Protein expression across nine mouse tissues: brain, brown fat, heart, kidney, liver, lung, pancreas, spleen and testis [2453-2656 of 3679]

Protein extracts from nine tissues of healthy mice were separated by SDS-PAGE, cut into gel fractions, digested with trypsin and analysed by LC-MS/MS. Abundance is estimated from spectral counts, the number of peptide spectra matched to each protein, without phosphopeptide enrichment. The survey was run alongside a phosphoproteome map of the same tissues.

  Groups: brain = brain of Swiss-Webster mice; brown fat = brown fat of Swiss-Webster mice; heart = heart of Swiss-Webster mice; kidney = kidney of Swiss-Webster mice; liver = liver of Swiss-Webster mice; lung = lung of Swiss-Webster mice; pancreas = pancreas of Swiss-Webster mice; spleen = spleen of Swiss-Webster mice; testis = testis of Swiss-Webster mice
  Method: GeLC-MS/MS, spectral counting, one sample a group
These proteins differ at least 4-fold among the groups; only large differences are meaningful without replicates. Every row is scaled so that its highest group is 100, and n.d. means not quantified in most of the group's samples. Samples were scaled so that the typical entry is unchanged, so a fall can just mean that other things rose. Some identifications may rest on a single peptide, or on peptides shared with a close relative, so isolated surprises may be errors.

| gene | description | brain | brown fat | heart | kidney | liver | lung | pancreas | spleen | testis |
| --- | --- | --- | --- | --- | --- | --- | --- | --- | --- | --- |
| Sec11a | Signal peptidase complex catalytic subunit SEC11A | 5 | 37 | 29 | 46 | 100 | 48 | 79 | 48 | 73 |
| Ugdh | UDP-glucose 6-dehydrogenase | n.d. | 44 | 18 | 93 | 100 | 40 | 20 | 29 | 8 |
| Ttc36 | Tetratricopeptide repeat protein 36 | n.d. | n.d. | n.d. | 21 | 100 | n.d. | n.d. | n.d. | n.d. |
| Abca8b | ABC-type organic anion transporter ABCA8B | 5 | n.d. | 23 | 4 | 100 | 36 | n.d. | 4 | 4 |
| Lpl | Lipoprotein lipase | n.d. | 51 | 100 | 8 | n.d. | n.d. | n.d. | n.d. | n.d. |
| Cox6a2 | Cytochrome c oxidase subunit 6A2, mitochondrial | 5 | n.d. | 100 | n.d. | n.d. | n.d. | n.d. | n.d. | n.d. |
| Fhod3 | FH1/FH2 domain-containing protein 3 | 5 | n.d. | 100 | n.d. | n.d. | n.d. | n.d. | n.d. | n.d. |
| Cyb5r1 | NADH-cytochrome b5 reductase 1 | 55 | 88 | 100 | 25 | 5 | 40 | 20 | 41 | 98 |
| Scn5a | Sodium channel protein type 5 subunit alpha | n.d. | n.d. | 100 | n.d. | 5 | n.d. | n.d. | n.d. | n.d. |
| Mrps22 | Small ribosomal subunit protein mS22 | 28 | 51 | 100 | 38 | 48 | n.d. | n.d. | 15 | 12 |
| Mrpl24 | Large ribosomal subunit protein uL24m | 37 | 29 | 100 | 30 | 67 | 4 | 7 | 18 | 8 |
| Chchd2 | Coiled-coil-helix-coiled-coil-helix domain-containing protein 2 | 28 | 96 | 100 | 30 | 62 | 24 | 73 | 26 | 82 |
| Frem2 | FRAS1-related extracellular matrix protein 2 | n.d. | n.d. | 100 | 42 | n.d. | n.d. | n.d. | 4 | n.d. |
| Pepd | Xaa-Pro dipeptidase | 32 | 29 | 47 | 68 | 24 | 40 | 100 | 63 | 49 |
| Eif1a | Eukaryotic translation initiation factor 1A | 37 | 37 | 18 | 38 | 67 | 44 | 100 | 55 | 57 |
| Wdr61 | WD repeat-containing protein 61 | 18 | 15 | 18 | 30 | 53 | 44 | 100 | 70 | 69 |
| Clptm1l | Lipid scramblase CLPTM1L | 5 | n.d. | n.d. | n.d. | 10 | n.d. | 100 | 18 | 86 |
| Stk39 | STE20/SPS1-related proline-alanine-rich protein kinase | 69 | 7 | 76 | 17 | n.d. | 8 | 100 | n.d. | 94 |
| Ddrgk1 | DDRGK domain-containing protein 1 | 9 | 7 | n.d. | 8 | 48 | 24 | 100 | 37 | 57 |
| Golga5 | Golgin subfamily A member 5 | 5 | 15 | 24 | 17 | 19 | 24 | 100 | 22 | 53 |
| Serpinb1b | Leukocyte elastase inhibitor B | 28 | n.d. | n.d. | n.d. | n.d. | 16 | 100 | 74 | n.d. |
| Ubap2 | Ubiquitin-associated protein 2 | 5 | 7 | 29 | 4 | 24 | 28 | 100 | 26 | 20 |
| Nup133 | Nuclear pore complex protein Nup133 | 14 | 30 | 18 | 4 | 10 | 53 | 40 | 100 | 82 |
| Kif11 | Kinesin-like protein KIF11 | 5 | n.d. | n.d. | n.d. | n.d. | n.d. | n.d. | 100 | 86 |
| Ranbp3 | Ran-binding protein 3 | 28 | 44 | 53 | 13 | 10 | 28 | 20 | 100 | 70 |
| Itgal | Integrin alpha-L | n.d. | n.d. | n.d. | n.d. | 5 | 16 | n.d. | 100 | n.d. |
| Ptprj | Receptor-type tyrosine-protein phosphatase eta | 88 | n.d. | n.d. | 81 | 19 | 45 | n.d. | 100 | n.d. |
| Nfkb1 | Nuclear factor NF-kappa-B p105 subunit | n.d. | 7 | 53 | n.d. | n.d. | 49 | n.d. | 100 | n.d. |
| Psmd5 | 26S proteasome non-ATPase regulatory subunit 5 | 37 | 59 | 18 | 51 | 34 | 69 | 47 | 100 | 57 |
| Tdrkh | Tudor and KH domain-containing protein | 19 | 15 | n.d. | n.d. | n.d. | n.d. | 7 | n.d. | 100 |
| Prpf19 | Pre-mRNA-processing factor 19 | 33 | 15 | 30 | 30 | 24 | 29 | 20 | 86 | 100 |
| Gm1060 | UPF0407 protein C2orf39 homolog | n.d. | n.d. | n.d. | n.d. | n.d. | 4 | n.d. | n.d. | 100 |
| Zfp318 | zinc finger protein 318 isoform 1 | n.d. | n.d. | 6 | n.d. | n.d. | n.d. | n.d. | 4 | 100 |
| Gk2 | Glycerol kinase 2 | n.d. | 15 | n.d. | 65 | 29 | n.d. | n.d. | n.d. | 100 |
| Pla2g6 | 85/88 kDa calcium-independent phospholipase A2 | 9 | 8 | n.d. | n.d. | 15 | n.d. | n.d. | 4 | 100 |
| Stx12 | Syntaxin-12 | 94 | 53 | 48 | 30 | 20 | 99 | 41 | 30 | 100 |
| Pin1 | Peptidyl-prolyl cis-trans isomerase NIMA-interacting 1 | 99 | 8 | 36 | 39 | 39 | 45 | 7 | 49 | 100 |
| Actl6a | Actin-like protein 6A | 9 | 15 | 18 | 26 | 5 | 12 | 14 | 79 | 100 |
| Fxr1 | RNA-binding protein FXR1 | n.d. | 23 | 48 | 9 | 15 | 25 | 20 | 38 | 100 |
| Cep110 | Centriolin | n.d. | n.d. | n.d. | n.d. | 5 | n.d. | n.d. | n.d. | 100 |
| Ddx25 | ATP-dependent RNA helicase DDX25 | 9 | 8 | 6 | 4 | 5 | 8 | 20 | 11 | 100 |
| Hdac1 | Histone deacetylase 1 | 14 | 23 | 18 | 35 | 20 | 45 | 14 | 75 | 100 |
| Gm11223 | similar to Pr22 isoform 1 | 80 | 8 | 6 | 39 | 49 | 45 | 20 | 75 | 100 |
| Snx6 | Sorting nexin-6 | 52 | 30 | 18 | 100 | 10 | 46 | 14 | 49 | 38 |
| Ces2 | Carboxylesterase ML3 | n.d. | n.d. | n.d. | 100 | 34 | 4 | n.d. | 8 | n.d. |
| Fggy | FGGY carbohydrate kinase domain-containing protein | 5 | n.d. | n.d. | 100 | 89 | 4 | n.d. | 4 | n.d. |
| Akr1c18 | Aldo-keto reductase family 1 member C18 | n.d. | n.d. | n.d. | 100 | 15 | n.d. | n.d. | n.d. | 13 |
| Gm10681 | 3 beta-hydroxysteroid dehydrogenase type 4 | n.d. | n.d. | n.d. | 100 | 25 | n.d. | n.d. | n.d. | 8 |
| Pdgfrb | Platelet-derived growth factor receptor beta | 24 | 30 | 36 | 52 | n.d. | 100 | n.d. | 42 | n.d. |
| Cd34 | Hematopoietic progenitor cell antigen CD34 | 10 | n.d. | 48 | 13 | n.d. | 100 | 14 | n.d. | 13 |
| Acsl4 | Long-chain-fatty-acid--CoA ligase 4 | 19 | 8 | n.d. | 39 | 84 | 100 | n.d. | 46 | 8 |
| Parp3 | Protein mono-ADP-ribosyltransferase PARP3 | n.d. | 38 | 48 | 4 | 59 | 100 | 7 | 30 | 8 |
| Strn3 | Striatin-3 | 100 | 38 | 61 | 26 | 15 | 84 | 48 | 42 | 46 |
| Exoc8 | Exocyst complex component 8 | 100 | 15 | 6 | 17 | 15 | 58 | 14 | 42 | 72 |
| Cbr3 | Carbonyl reductase [NADPH] 3 | 100 | 23 | 36 | 22 | 20 | 67 | 34 | 15 | 21 |
| Bcr | Breakpoint cluster region protein | 100 | 15 | 6 | 9 | n.d. | 29 | n.d. | 15 | n.d. |
| Sub1 | Activated RNA polymerase II transcriptional coactivator p15 | 100 | 8 | 18 | 35 | 79 | 58 | 41 | 27 | 93 |
| Rab11fip5 | Rab11 family-interacting protein 5 | 100 | n.d. | 43 | 22 | n.d. | n.d. | n.d. | n.d. | n.d. |
| Rab6b | Ras-related protein Rab-6B | 100 | n.d. | n.d. | n.d. | n.d. | n.d. | n.d. | n.d. | 4 |
| Nudt3 | Diphosphoinositol polyphosphate phosphohydrolase 1 | 100 | n.d. | 36 | 26 | 35 | 29 | 14 | 49 | 42 |
| Fat3 | Protocadherin Fat 3 | 100 | n.d. | n.d. | n.d. | n.d. | 4 | n.d. | n.d. | n.d. |
| Plcl1 | Inactive phospholipase C-like protein 1 | 100 | n.d. | 12 | 31 | n.d. | 46 | n.d. | n.d. | n.d. |
| Cltb | Clathrin light chain B | 100 | n.d. | 30 | n.d. | n.d. | 33 | 48 | 4 | 8 |
| Acat3 | Acetyl CoA transferase-like protein | 5 | n.d. | n.d. | 9 | 100 | n.d. | n.d. | n.d. | n.d. |
| Naglu | Alpha-N-acetylglucosaminidase | n.d. | 15 | n.d. | 49 | 100 | 38 | n.d. | 54 | 85 |
| Hsd3b3 | 3 beta-hydroxysteroid dehydrogenase/Delta 5-->4-isomerase type 3 | n.d. | n.d. | n.d. | 13 | 100 | n.d. | n.d. | n.d. | 60 |
| Tor1aip2 | Torsin-1A-interacting protein 2 | n.d. | 15 | 12 | 4 | 100 | 30 | 28 | 8 | 9 |
| Upb1 | Beta-ureidopropionase | n.d. | n.d. | n.d. | 13 | 100 | n.d. | n.d. | n.d. | n.d. |
| Mrps23 | Small ribosomal subunit protein mS23 | 48 | 100 | 61 | 53 | 100 | 17 | 28 | 58 | 47 |
| Med23 | Mediator of RNA polymerase II transcription subunit 23 | n.d. | n.d. | n.d. | 18 | n.d. | 25 | 14 | 100 | 34 |
| LOC100047628 | similar to Chain L, Structural Basis Of Antigen Mimicry In A Clinically Relevant Melanoma Antigen System isoform 1 | 5 | 54 | 61 | 27 | 45 | 76 | n.d. | 100 | 26 |
| Emr1 | EGF-like module-containing mucin-like hormone receptor-like 1 | n.d. | n.d. | n.d. | n.d. | 10 | n.d. | n.d. | 100 | n.d. |
| Vav1 | Proto-oncogene vav | n.d. | n.d. | n.d. | n.d. | n.d. | 4 | n.d. | 100 | n.d. |
| Pus7 | Pseudouridylate synthase 7 homolog | 14 | 8 | n.d. | 4 | 15 | 30 | 49 | 100 | 51 |
| Parvb | Beta-parvin | 10 | 15 | 74 | 13 | n.d. | 89 | 7 | 100 | 9 |
| Tapbp | Tapasin | n.d. | n.d. | n.d. | n.d. | 15 | 25 | n.d. | 100 | n.d. |
| Oxsm | 3-oxoacyl-[acyl-carrier-protein] synthase, mitochondrial | 14 | 100 | 62 | 44 | 40 | 30 | 21 | 23 | 26 |
| Oxnad1 | Oxidoreductase NAD-binding domain-containing protein 1 | 19 | 100 | 98 | 27 | 10 | n.d. | n.d. | 4 | n.d. |
| Abhd5 | 1-acylglycerol-3-phosphate O-acyltransferase ABHD5 | 10 | 100 | 12 | 4 | 20 | 8 | 7 | 4 | 21 |
| Crls1 | Cardiolipin synthase (CMP-forming) | n.d. | 100 | 6 | 4 | 10 | n.d. | n.d. | n.d. | 4 |
| Hars2 | Histidine--tRNA ligase, mitochondrial | 10 | 100 | 43 | 27 | n.d. | 4 | 42 | 27 | 34 |
| Nos3 | Nitric oxide synthase 3 | n.d. | 100 | 74 | n.d. | n.d. | 17 | n.d. | n.d. | n.d. |
| Prelp | Prolargin | n.d. | 100 | 12 | n.d. | n.d. | 85 | 7 | 8 | 9 |
| Dhdh | Trans-1,2-dihydrobenzene-1,2-diol dehydrogenase | 5 | 100 | 31 | n.d. | 95 | 8 | n.d. | 4 | n.d. |
| Sfpq | Splicing factor, proline- and glutamine-rich | 39 | 100 | 12 | 31 | 45 | 25 | 91 | 96 | 81 |
| Tuba8 | Tubulin alpha-8 chain | 14 | 100 | 68 | n.d. | n.d. | 17 | n.d. | 8 | 94 |
| Ldhd | Probable D-lactate dehydrogenase, mitochondrial | n.d. | 100 | 6 | 93 | 35 | n.d. | 14 | n.d. | n.d. |
| Clpb | Mitochondrial disaggregase | 14 | 100 | 49 | 35 | 35 | n.d. | 7 | 4 | 21 |
| Mrpl46 | Large ribosomal subunit protein mL46 | 49 | 16 | 100 | 68 | 41 | 9 | 7 | 31 | 4 |
| C330023M02Rik | TPR repeat-containing protein C12orf30 homolog | 25 | 78 | 100 | 45 | 46 | 21 | 78 | 74 | 100 |
| Psmd14 | 26S proteasome non-ATPase regulatory subunit 14 | 88 | 23 | 100 | 63 | 66 | 64 | 28 | 78 | 82 |
| Ndufab1 | Acyl carrier protein, mitochondrial | 49 | 94 | 100 | 95 | 61 | 4 | 7 | n.d. | 48 |
| Nol3 | Nucleolar protein 3 | 78 | 8 | 100 | 18 | n.d. | 52 | 21 | 4 | n.d. |
| Mrpl10 | Large ribosomal subunit protein uL10m | 29 | 63 | 100 | 45 | 36 | 4 | 7 | 27 | 13 |
| Fblim1 | Filamin-binding LIM protein 1 | 5 | n.d. | 100 | n.d. | n.d. | 77 | n.d. | 16 | n.d. |
| Coq10a | coenzyme Q10 homolog A | 5 | 86 | 100 | 27 | 10 | n.d. | n.d. | 4 | n.d. |
| Ahnak2 | similar to KIAA2019 protein | 39 | 70 | 100 | n.d. | 20 | 60 | 42 | 35 | 69 |
| Rab35 | Ras-related protein Rab-35 | 88 | 63 | 100 | 72 | 41 | 69 | 21 | 31 | 30 |
| Cygb | Cytoglobin | 83 | 39 | 100 | 14 | 25 | 69 | 7 | 8 | 35 |
| Elac2 | Zinc phosphodiesterase ELAC protein 2 | 25 | 94 | 44 | 50 | 61 | 22 | 50 | 86 | 100 |
| Fuk | L-fucose kinase | 59 | 23 | 13 | 54 | 46 | 56 | 50 | 24 | 100 |
| Hsd3b1 | 3 beta-hydroxysteroid dehydrogenase/Delta 5-->4-isomerase type 1 | n.d. | n.d. | n.d. | n.d. | 20 | n.d. | n.d. | n.d. | 100 |
| Wdr12 | Ribosome biogenesis protein WDR12 | 5 | n.d. | n.d. | n.d. | n.d. | 4 | n.d. | 39 | 100 |
| Pdcd4 | Programmed cell death protein 4 | n.d. | n.d. | n.d. | n.d. | 20 | 17 | 21 | 59 | 100 |
| Cd109 | CD109 antigen | n.d. | n.d. | 31 | 5 | n.d. | 4 | n.d. | n.d. | 100 |
| Cenpe | Centromere-associated protein E | n.d. | n.d. | n.d. | n.d. | n.d. | n.d. | n.d. | 20 | 100 |
| Tmx4 | Thioredoxin-related transmembrane protein 4 | 39 | n.d. | 25 | n.d. | 5 | 13 | n.d. | 27 | 100 |
| Gtf2i | General transcription factor II-I | 93 | n.d. | 13 | 95 | 26 | 86 | 71 | 55 | 100 |
| Eefsec | Selenocysteine-specific elongation factor | 15 | n.d. | 6 | 68 | 87 | 22 | 43 | 35 | 100 |
| Usp32 | Ubiquitin carboxyl-terminal hydrolase 32 | 79 | 8 | 6 | 9 | 5 | 4 | n.d. | 20 | 100 |
| Cdc5l | Cell division cycle 5-like protein | n.d. | n.d. | n.d. | 5 | n.d. | n.d. | 28 | 59 | 100 |
| Cops7a | COP9 signalosome complex subunit 7a | 93 | 31 | 94 | 41 | 20 | 56 | 78 | 51 | 100 |
| Uchl5 | Ubiquitin carboxyl-terminal hydrolase isozyme L5 | 59 | 16 | 25 | 41 | 51 | 26 | 78 | 82 | 100 |
| Tmed4 | Transmembrane emp24 domain-containing protein 4 | 54 | 32 | 44 | 68 | 82 | 65 | 100 | 20 | 83 |
| Rps15a | Small ribosomal subunit protein uS8 | 15 | 24 | 6 | 27 | 26 | 22 | 100 | 28 | 26 |
| Myo1e | Unconventional myosin-Ie | n.d. | 8 | 6 | 18 | 46 | 22 | 100 | 83 | n.d. |
| Slc38a10 | Solute carrier family 38 member 10 | n.d. | 24 | 13 | 14 | 26 | 43 | 100 | 24 | 96 |
| Os9 | Protein OS-9 | 10 | 8 | n.d. | n.d. | 67 | 4 | 100 | 4 | 61 |
| Copz1 | Coatomer subunit zeta-1 | 35 | 47 | 19 | 59 | 77 | 52 | 100 | 51 | 57 |
| Rad23b | UV excision repair protein RAD23 homolog B | 89 | 16 | 32 | 41 | 36 | 69 | 100 | 71 | 83 |
| Prpsap1 | Phosphoribosyl pyrophosphate synthase-associated protein 1 | 30 | 16 | 13 | 27 | 36 | 9 | 100 | 47 | 53 |
| Rbm26 | RNA-binding protein 26 | 40 | n.d. | 25 | 9 | 5 | 22 | 100 | 24 | 39 |
| D17Wsu104e | UPF0556 protein C19orf10 homolog | 69 | 55 | 50 | 41 | 72 | 35 | 100 | 12 | 53 |
| Cisd2 | CDGSH iron-sulfur domain-containing protein 2 | 69 | 16 | 32 | 41 | 36 | 39 | 100 | 28 | 48 |
| Eif2b1 | Translation initiation factor eIF2B subunit alpha | 25 | n.d. | 6 | 14 | 10 | 9 | 100 | 36 | 22 |
| Eif1 | Eukaryotic translation initiation factor 1 | 49 | 32 | 25 | 41 | 46 | 26 | 100 | 20 | 53 |
| Ssr1 | Translocon-associated protein subunit alpha | 10 | 16 | 44 | 23 | 82 | 39 | 100 | 47 | 26 |
| Impdh1 | Inosine-5'-monophosphate dehydrogenase 1 | n.d. | 63 | 6 | n.d. | n.d. | 87 | 100 | 16 | 9 |
| Ambp | Protein AMBP | n.d. | 32 | 57 | 100 | 51 | 52 | 14 | 8 | 9 |
| Scly | Selenocysteine lyase | 15 | 8 | 13 | 100 | 67 | 17 | 50 | 75 | 22 |
| Slc6a19 | Sodium-dependent neutral amino acid transporter B(0)AT1 | 49 | n.d. | 6 | 100 | n.d. | 9 | n.d. | 8 | 4 |
| Dopey2 | Protein dopey-2 | 30 | n.d. | 13 | 5 | 46 | 100 | n.d. | 83 | 75 |
| Ppp1r14a | Protein phosphatase 1 regulatory subunit 14A | 25 | 32 | 6 | 9 | 15 | 100 | n.d. | 48 | 22 |
| Stx7 | Syntaxin-7 | 60 | n.d. | 38 | 91 | 15 | 100 | 29 | 91 | 31 |
| Plxdc2 | Plexin domain-containing protein 2 | 5 | n.d. | 13 | 23 | n.d. | 100 | 7 | n.d. | n.d. |
| Epb4.1 | Protein 4.1 | 45 | 63 | 6 | 50 | 36 | 100 | 7 | 99 | n.d. |
| Entpd1 | Ectonucleoside triphosphate diphosphohydrolase 1 | 5 | 8 | 51 | 27 | n.d. | 100 | n.d. | 36 | 9 |
| Tsc1 | Hamartin | 100 | n.d. | 6 | n.d. | 5 | 22 | 7 | 20 | 31 |
| Pmm1 | Phosphomannomutase 1 | 100 | 8 | 6 | 5 | 10 | 22 | 7 | 8 | 4 |
| Strn4 | Striatin-4 | 100 | 16 | 13 | 9 | 10 | 48 | 29 | 16 | 22 |
| Necap1 | Adaptin ear-binding coat-associated protein 1 | 100 | n.d. | 13 | 14 | 10 | 4 | 29 | n.d. | 13 |
| Rptor | Regulatory-associated protein of mTOR | 100 | 16 | 38 | 5 | 21 | 44 | 51 | 20 | 40 |
| Dynlrb1 | Dynein light chain roadblock-type 1 | 100 | n.d. | 45 | 23 | n.d. | 22 | 14 | 8 | 18 |
| BC033915 | serine/threonine-protein kinase QSK | 100 | n.d. | 38 | 5 | 5 | n.d. | n.d. | n.d. | n.d. |
| 6430548M08Rik | Uncharacterized protein KIAA0513 | 100 | n.d. | n.d. | n.d. | n.d. | 9 | 7 | n.d. | n.d. |
| Hddc2 | 5'-deoxynucleotidase HDDC2 | 100 | 24 | 38 | 18 | 10 | 26 | 7 | 40 | 44 |
| Exoc3 | Exocyst complex component 3 | 100 | 24 | n.d. | 41 | 5 | 39 | n.d. | 40 | 18 |
| Cc2d1a | Coiled-coil and C2 domain-containing protein 1A | 100 | n.d. | 6 | n.d. | 10 | 13 | 29 | 12 | 44 |
| Dtd1 | D-aminoacyl-tRNA deacylase 1 | 100 | 8 | 19 | 9 | 21 | 9 | 14 | 20 | 18 |
| Dab2ip | Disabled homolog 2-interacting protein | 100 | n.d. | 13 | n.d. | n.d. | 75 | n.d. | n.d. | n.d. |
| Kif1b | Kinesin-like protein KIF1B | 100 | 8 | 83 | 46 | 26 | 57 | 58 | 16 | 62 |
| Fnbp1 | Formin-binding protein 1 | 100 | n.d. | 13 | 14 | n.d. | 31 | n.d. | 92 | n.d. |
| Rgs10 | Regulator of G-protein signaling 10 | 55 | n.d. | 6 | n.d. | 5 | 35 | n.d. | 100 | 13 |
| Fv4 | Retrovirus-related Env polyprotein from Fv-4 locus | 10 | n.d. | 19 | 14 | 73 | 9 | n.d. | 100 | n.d. |
| Hk3 | Hexokinase-3 | n.d. | n.d. | n.d. | n.d. | 10 | n.d. | n.d. | 100 | n.d. |
| Itsn2 | Intersectin-2 | 5 | n.d. | 13 | n.d. | 5 | 79 | 7 | 100 | 31 |
| 2610018G03Rik | Serine/threonine-protein kinase MST4 | 45 | 24 | 26 | 60 | 10 | 48 | 22 | 100 | 35 |
| Rad23a | UV excision repair protein RAD23 homolog A | 20 | 48 | 51 | 18 | 10 | 61 | 43 | 100 | 62 |
| Skiv2l2 | Superkiller viralicidic activity 2-like 2 | 15 | 8 | 13 | 37 | 21 | 48 | 43 | 100 | 80 |
| Nup210 | Nuclear pore membrane glycoprotein 210 | 5 | n.d. | n.d. | 41 | n.d. | 4 | 14 | 100 | 35 |
| Smarcc1 | SWI/SNF complex subunit SMARCC1 | 15 | 40 | 19 | 9 | n.d. | 4 | 22 | 100 | 67 |
| Ewsr1 | RNA-binding protein EWS | 35 | 64 | 26 | 32 | 42 | 22 | 36 | 100 | 58 |
| Mad2l1 | Mitotic spindle assembly checkpoint protein MAD2A | n.d. | n.d. | n.d. | n.d. | 16 | 4 | 7 | 100 | 67 |
| IPI00224370 | Gag protein | 5 | 8 | 38 | 14 | 26 | 13 | 51 | 100 | 13 |
| Tgtp2 | T-cell-specific guanine nucleotide triphosphate-binding protein 2 | n.d. | n.d. | n.d. | n.d. | 21 | 26 | n.d. | 100 | n.d. |
| Myg1 | MYG1 exonuclease | 20 | 24 | 32 | 60 | 57 | 40 | 36 | 100 | 80 |
| Chordc1 | Cysteine and histidine-rich domain-containing protein 1 | 80 | 24 | 38 | 37 | 68 | 40 | 80 | 100 | 80 |
| Golim4 | Golgi integral membrane protein 4 | n.d. | 16 | 32 | n.d. | 100 | 36 | 7 | 32 | 13 |
| Cyp3a13 | Cytochrome P450 3A13 | 5 | n.d. | 6 | n.d. | 100 | n.d. | n.d. | 8 | n.d. |
| Psmg1 | Proteasome assembly chaperone 1 | 62 | 25 | 52 | 33 | 32 | 32 | 30 | 41 | 100 |
| Phpt1 | 14 kDa phosphohistidine phosphatase | 92 | 57 | 72 | 66 | 37 | 36 | 45 | 12 | 100 |
| Cstf3 | Cleavage stimulation factor subunit 3 | 15 | n.d. | n.d. | 9 | 21 | n.d. | 7 | 66 | 100 |
| Nagk | N-acetyl-D-glucosamine kinase | 46 | 8 | 98 | 66 | n.d. | 45 | n.d. | 33 | 100 |
| Hdgfrp2 | Hepatoma-derived growth factor-related protein 2 | 31 | 16 | 13 | 9 | 16 | 54 | 22 | 33 | 100 |
| Tbcc | Tubulin-specific chaperone C | 51 | n.d. | n.d. | 5 | 5 | 36 | n.d. | 37 | 100 |
| Nmt2 | Glycylpeptide N-tetradecanoyltransferase 2 | 56 | 16 | 7 | 5 | 16 | 9 | 22 | 53 | 100 |
| Crabp1 | Cellular retinoic acid-binding protein 1 | 10 | n.d. | n.d. | n.d. | n.d. | 5 | n.d. | n.d. | 100 |
| Plbd2 | Putative phospholipase B-like 2 | 56 | 8 | 20 | 42 | 16 | 41 | 22 | 45 | 100 |
| Igfbp7 | Insulin-like growth factor-binding protein 7 | n.d. | n.d. | 13 | 62 | 5 | 100 | n.d. | 21 | 5 |
| Serping1 | Plasma protease C1 inhibitor | n.d. | 83 | 73 | 43 | 38 | 100 | 7 | 21 | 37 |
| S100a11 | Protein S100-A11 | n.d. | 50 | 26 | 38 | 22 | 100 | 37 | 25 | 50 |
| Gsk3b | Glycogen synthase kinase-3 beta | 93 | 17 | 7 | 29 | 5 | 100 | 45 | 50 | 46 |
| Nt5e | 5'-nucleotidase | n.d. | n.d. | 13 | 67 | 32 | 100 | n.d. | n.d. | 18 |
| Ppfibp1 | Liprin-beta-1 | n.d. | 25 | 13 | n.d. | 5 | 100 | n.d. | 8 | n.d. |
| Hp | Haptoglobin | n.d. | 8 | n.d. | n.d. | 70 | 100 | n.d. | 4 | n.d. |
| Ahcyl2 | Putative adenosylhomocysteinase 3 | 73 | 41 | n.d. | 100 | 5 | 14 | 15 | 25 | 14 |
| Faf1 | FAS-associated factor 1 | 21 | 33 | 27 | 29 | 27 | 37 | 38 | 100 | 88 |
| Rpia | Ribose-5-phosphate isomerase | n.d. | 58 | 47 | 38 | 22 | 41 | 23 | 100 | 42 |
| Abcf2 | ATP-binding cassette sub-family F member 2 | 21 | 17 | 7 | 24 | 16 | 27 | 75 | 100 | 9 |
| Pafah1b3 | Platelet-activating factor acetylhydrolase IB subunit alpha1 | 94 | 8 | 27 | 48 | 5 | 50 | 15 | 100 | 92 |
| Hat1 | Histone acetyltransferase type B catalytic subunit | 5 | n.d. | n.d. | 5 | 11 | 5 | n.d. | 100 | 79 |
| Ep300 | Histone acetyltransferase p300 | 47 | n.d. | 20 | n.d. | 11 | 59 | 30 | 100 | 55 |
| Rpap1 | RNA polymerase II-associated protein 1 | 26 | 33 | 20 | 14 | 16 | 27 | 53 | 100 | 74 |
| Fen1 | Flap endonuclease 1 | n.d. | n.d. | n.d. | 10 | 5 | 5 | 53 | 100 | 37 |
| Itga4 | Integrin alpha-4 | n.d. | n.d. | n.d. | n.d. | n.d. | 9 | n.d. | 100 | n.d. |
| Capg | Macrophage-capping protein | n.d. | 8 | 20 | 10 | 5 | 55 | 23 | 100 | 28 |
| 1700009N14Rik | RIKEN cDNA 1700009N14 gene | 57 | 58 | 20 | 34 | 33 | 14 | 38 | 100 | 88 |
| Tarbp1 | tRNA (guanosine(18)-2'-O)-methyltransferase TARBP1 | n.d. | n.d. | n.d. | 5 | 16 | 23 | 90 | 100 | n.d. |
| Impa2 | Inositol monophosphatase 2 | 5 | 100 | 13 | 14 | n.d. | n.d. | n.d. | 17 | 5 |
| Poldip2 | Polymerase delta-interacting protein 2 | 26 | 100 | 47 | 77 | 71 | 23 | 38 | 33 | 46 |
| 1700021F05Rik | Uncharacterized protein C6orf203 homolog | 26 | 100 | 47 | 34 | 22 | 5 | 8 | 13 | 5 |
| LOC100048622 | Calcium-binding protein p22 | 57 | 100 | 13 | 24 | 71 | 9 | 30 | 29 | 28 |
| Bscl2 | Seipin | 21 | 100 | n.d. | n.d. | n.d. | 9 | 23 | 8 | 65 |
| Agk | Acylglycerol kinase, mitochondrial | 47 | 100 | 80 | 77 | 11 | 18 | 8 | 25 | 51 |